Spinal cord lipid profiles over time in Plp1-iCKO-Myrf mice with and without Cre, on control or Sob-AM2 chow

Tamoxifen-induced, Plp1-driven Cre deletes the myelin-maintenance transcription factor Myrf from mature oligodendrocytes in these mice, causing demyelination with loss of motor function, followed later by remyelination. Cre-negative mice given tamoxifen keep Myrf and act as controls. A subset of Cre-positive mice was fed chow containing Sob-AM2, a CNS-targeted prodrug of the thyroid hormone receptor agonist sobetirome intended to promote remyelination. Lipids in whole spinal cord were quantified by direct-infusion tandem mass spectrometry.

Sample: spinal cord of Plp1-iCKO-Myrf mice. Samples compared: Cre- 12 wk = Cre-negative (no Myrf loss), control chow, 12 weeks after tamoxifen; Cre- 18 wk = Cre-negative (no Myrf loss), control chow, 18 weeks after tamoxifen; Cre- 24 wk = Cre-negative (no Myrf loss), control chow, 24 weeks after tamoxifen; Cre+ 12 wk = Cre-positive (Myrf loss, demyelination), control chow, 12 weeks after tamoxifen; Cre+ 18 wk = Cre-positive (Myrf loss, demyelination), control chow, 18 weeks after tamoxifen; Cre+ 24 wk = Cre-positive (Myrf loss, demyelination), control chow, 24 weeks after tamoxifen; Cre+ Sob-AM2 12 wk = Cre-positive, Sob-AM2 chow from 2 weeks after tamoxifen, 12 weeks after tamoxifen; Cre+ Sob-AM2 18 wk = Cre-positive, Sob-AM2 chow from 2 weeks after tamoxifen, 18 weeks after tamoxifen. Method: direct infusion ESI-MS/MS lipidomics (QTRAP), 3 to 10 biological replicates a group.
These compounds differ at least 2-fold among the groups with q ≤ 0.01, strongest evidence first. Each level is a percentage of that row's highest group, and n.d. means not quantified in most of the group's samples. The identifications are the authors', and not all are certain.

compound	Cre- 12 wk	Cre- 18 wk	Cre- 24 wk	Cre+ 12 wk	Cre+ 18 wk	Cre+ 24 wk	Cre+ Sob-AM2 12 wk	Cre+ Sob-AM2 18 wk
PA 38:2	98	100	66	3	6	6	4	5
PE O-38:1	100	95	94	13	7	10	15	10
PE O-38:2	96	90	100	13	8	11	14	9
PE O-40:2	100	97	95	13	9	11	14	11
PE 38:2	98	96	100	9	10	13	10	11
PE O-38:3	89	92	100	15	10	14	16	12
PA 34:1	100	92	62	17	16	13	21	11
PS O-38:4	5	4	5	92	12	5	100	16
PE O-40:3	100	85	97	13	10	12	13	12
PS 38:1	100	95	87	25	12	12	28	11
PE 38:1	94	92	100	15	15	20	17	18
PS 38:2	100	74	66	33	12	14	36	13
PA 36:2	100	94	60	14	27	23	14	20
PS 36:4	14	10	10	88	15	13	100	16
PE 40:2	95	100	90	11	14	17	14	17
PE O-36:1	100	95	94	26	22	22	25	24
PC O-38:2	92	100	87	25	16	18	25	17
PS O-40:4	32	14	6	100	26	21	100	29
PC O-38:3	81	91	100	31	11	19	21	12
PC 38:1	89	100	87	25	26	27	29	24
PC 40:2	97	100	83	24	27	32	26	26
PC O-36:2	88	98	100	44	31	29	42	26
PA 38:5	96	100	90	20	21	23	14	6
PE O-36:2	99	100	93	27	29	36	30	35
PE 40:5	63	66	100	7	11	24	14	18
PC O-34:2	89	96	100	60	31	25	61	27
PS O-38:3	9	19	9	100	22	5	65	9
PE O-34:1	100	94	97	34	34	37	34	38
PC O-36:4	32	27	30	96	64	48	100	73
PE O-34:2	100	98	96	35	33	34	41	36
PS 34:1	39	27	22	89	25	22	100	21
PS 38:6	37	30	18	100	31	27	87	27
PE 36:1	100	99	96	34	48	61	42	60
LPE 18:1	40	100	67	24	56	49	25	55
PA 32:0	77	100	91	36	11	11	35	7
PC O-40:3	64	64	100	21	16	19	18	15
PI 38:1	100	72	54	26	22	25	17	7
PC 36:2	99	100	94	46	53	54	42	51
PS O-38:1	100	85	90	49	27	35	52	22
PC 44:6	9	6	100	6	7	79	5	9
PS O-34:1	50	36	37	89	19	14	100	20
LPC 18:2	4	7	100	6	19	44	10	15
PC O-40:2	88	98	100	27	23	26	32	23
PS 38:5	57	38	43	87	33	32	100	34
LPE 20:1	18	67	100	15	11	12	8	10
PC 42:2	87	100	70	29	35	44	32	35
PE 40:8	100	96	92	35	40	38	42	38
PS 34:2	35	17	16	100	28	27	95	23
PC 44:2	84	100	79	28	40	32	35	32
PA 40:6	13	42	24	25	100	56	13	90
PE 36:2	100	93	81	39	46	56	39	47
PC 36:1	95	100	85	46	60	66	46	64
PS 40:3	100	74	55	51	25	38	49	19
PS 38:4	48	35	32	91	46	41	100	47
LPC 20:1	72	100	89	24	16	20	24	17
PC O-38:5	34	37	40	100	63	46	96	64
PE O-40:5	100	94	95	41	44	48	46	51
PA 38:4	83	100	79	29	45	37	29	34
PC 42:9	71	77	100	34	30	36	31	27
PC 32:1	46	41	40	100	84	58	88	73
PE O-36:3	89	100	86	32	43	55	39	45
PS O-38:2	100	89	97	69	22	17	77	17
PC 34:4	21	19	28	100	59	43	90	63
PI 36:5	29	25	8	100	32	34	48	9
PC 36:5	38	38	32	100	93	71	70	58
PA 32:1	25	100	25	95	30	24	64	12
PE 36:5	51	39	41	98	100	87	93	99
PA 38:3	100	81	45	20	56	12	18	30
SM 18:1;O2/24:1	93	100	82	47	45	50	45	34
PC O-38:4	42	40	38	100	58	45	98	63
PA 36:4	100	93	53	32	30	19	53	22
PC O-32:0	51	49	39	100	64	55	89	64
PS 36:2	100	78	58	60	35	44	63	30
PS 40:2	100	81	62	38	28	36	49	27
SM 18:1;O2/22:1	100	91	99	33	17	30	43	18
PS O-36:2	83	64	37	100	29	37	100	22
PS O-40:2	100	47	62	48	19	17	63	21
PE 42:7	100	97	97	48	42	48	48	45
PI 38:5	100	76	76	46	33	38	42	31
PS O-36:1	67	58	46	98	39	36	100	34
SM 18:1;O2/16:0	38	49	53	66	80	100	59	67
PC 42:5	100	100	88	37	46	53	45	48
PS 42:7	100	71	62	52	23	25	39	24
LPC 20:0	40	48	100	14	17	21	7	15
PC O-36:3	68	83	100	52	45	54	51	36
PE 40:3	88	100	80	23	36	31	28	26
PC 42:7	100	92	100	45	45	58	45	48
LPE 20:4	29	46	61	36	84	64	36	100
PE O-40:4	86	93	100	54	44	49	55	55
PC O-32:2	35	37	65	100	55	35	85	30
PC O-38:1	91	100	87	53	52	46	54	48
PS 38:3	84	64	39	100	57	54	93	48
PS 44:9	100	47	12	49	32	20	46	12
PE O-38:0	100	75	50	74	59	40	57	58
PI 38:2	100	80	64	36	31	51	27	22
PS 44:10	100	69	71	64	44	48	76	48
PE 42:5	99	100	92	36	28	45	34	52
PS 42:11	31	25	25	88	23	22	100	26
PS 44:12	100	66	66	85	49	59	77	46
PS 36:3	54	34	23	100	39	42	96	30
LPE 20:3	13	100	36	19	68	30	15	78
PI 36:1	100	79	57	40	48	74	38	31
PC 42:8	86	100	78	47	59	64	47	57
PS 34:0	94	89	100	41	32	15	26	14
PC 44:8	78	100	38	32	43	41	39	51
PS 44:7	100	43	56	32	19	37	30	16
PC 44:9	89	100	75	27	33	34	34	42
PS 40:8	100	74	64	53	37	45	56	36
PE 34:3	62	45	20	82	100	57	82	59
PI 40:5	97	100	92	23	25	38	30	23
LPC 18:1	79	89	100	48	62	70	51	61
PC O-36:5	49	47	58	100	55	44	83	50
LPC 20:4	37	50	68	59	93	100	67	96
PS 36:1	100	90	72	57	43	57	63	42
LPC 22:6	68	75	100	50	78	99	47	66
PE 38:3	100	81	54	68	52	47	46	53
PI 40:2	64	100	57	22	22	37	21	24
DSM 24:0	19	100	17	26	25	57	31	52
PE 36:6	53	23	99	100	32	50	34	19
PE 42:2	86	100	63	34	42	49	33	46
PC 28:1	35	19	91	37	42	100	28	40
PS 42:10	93	58	35	81	44	53	100	36
PE O-32:1	100	91	74	65	40	58	35	50
PE 42:9	98	90	100	61	60	42	50	62
PC 40:5	97	94	100	43	46	64	46	54
PS 42:5	99	80	58	71	43	52	100	38
PC 44:7	82	100	74	18	23	49	18	31
PC 34:3	50	39	67	85	88	100	82	79
PS 40:5	94	38	95	92	49	43	100	39
PS 40:7	100	75	57	83	45	57	82	48
LPC 18:0	67	82	100	47	51	68	48	49
PI 36:2	100	79	59	45	43	58	46	35
PE 42:4	100	80	73	40	43	52	38	64
PI 40:4	100	78	68	40	43	45	48	40
PS 44:11	98	66	52	100	76	68	95	41
PC 44:3	100	87	69	46	70	65	31	38
PC 40:3	91	100	53	38	36	41	38	31
SM 18:1;O2/18:0	84	100	87	56	63	90	50	48
LPC 16:1	26	47	57	94	80	83	100	87
PS 42:6	100	88	76	65	42	67	67	46
SM 18:1;O2/18:1	89	100	81	46	64	65	52	74
PI 38:6	100	86	76	66	48	65	65	43
PI 34:1	100	87	61	65	52	73	62	42
PC 36:6	42	44	100	56	55	93	48	34
PS 42:9	100	91	84	67	41	60	70	44
PC 42:3	100	95	45	40	52	63	40	57
LPE 16:0	58	100	92	47	56	69	53	62
SM 18:1;O2/24:0	71	100	56	44	66	79	46	46
PC O-40:5	100	70	37	64	58	44	43	40
PC 42:4	92	100	76	52	60	48	54	65
PS O-38:6	91	100	60	56	42	60	60	38
PS 40:1	100	90	57	51	51	66	63	47

Myelin-enriched ether-linked PE species (PE O-38:1, PE O-38:2, PE O-40:2) and PE 38:2 fall to roughly a tenth of Cre-negative levels in every Cre-positive group, including at 24 weeks and with Sob-AM2, indicating that spinal cord myelin lipids had not recovered within the study period. A set of polyunsaturated PS and PC species (PS 36:4, PS O-38:4, PS O-40:4, PC 34:4) instead peaks at 12 weeks in Cre-positive cords, with or without Sob-AM2.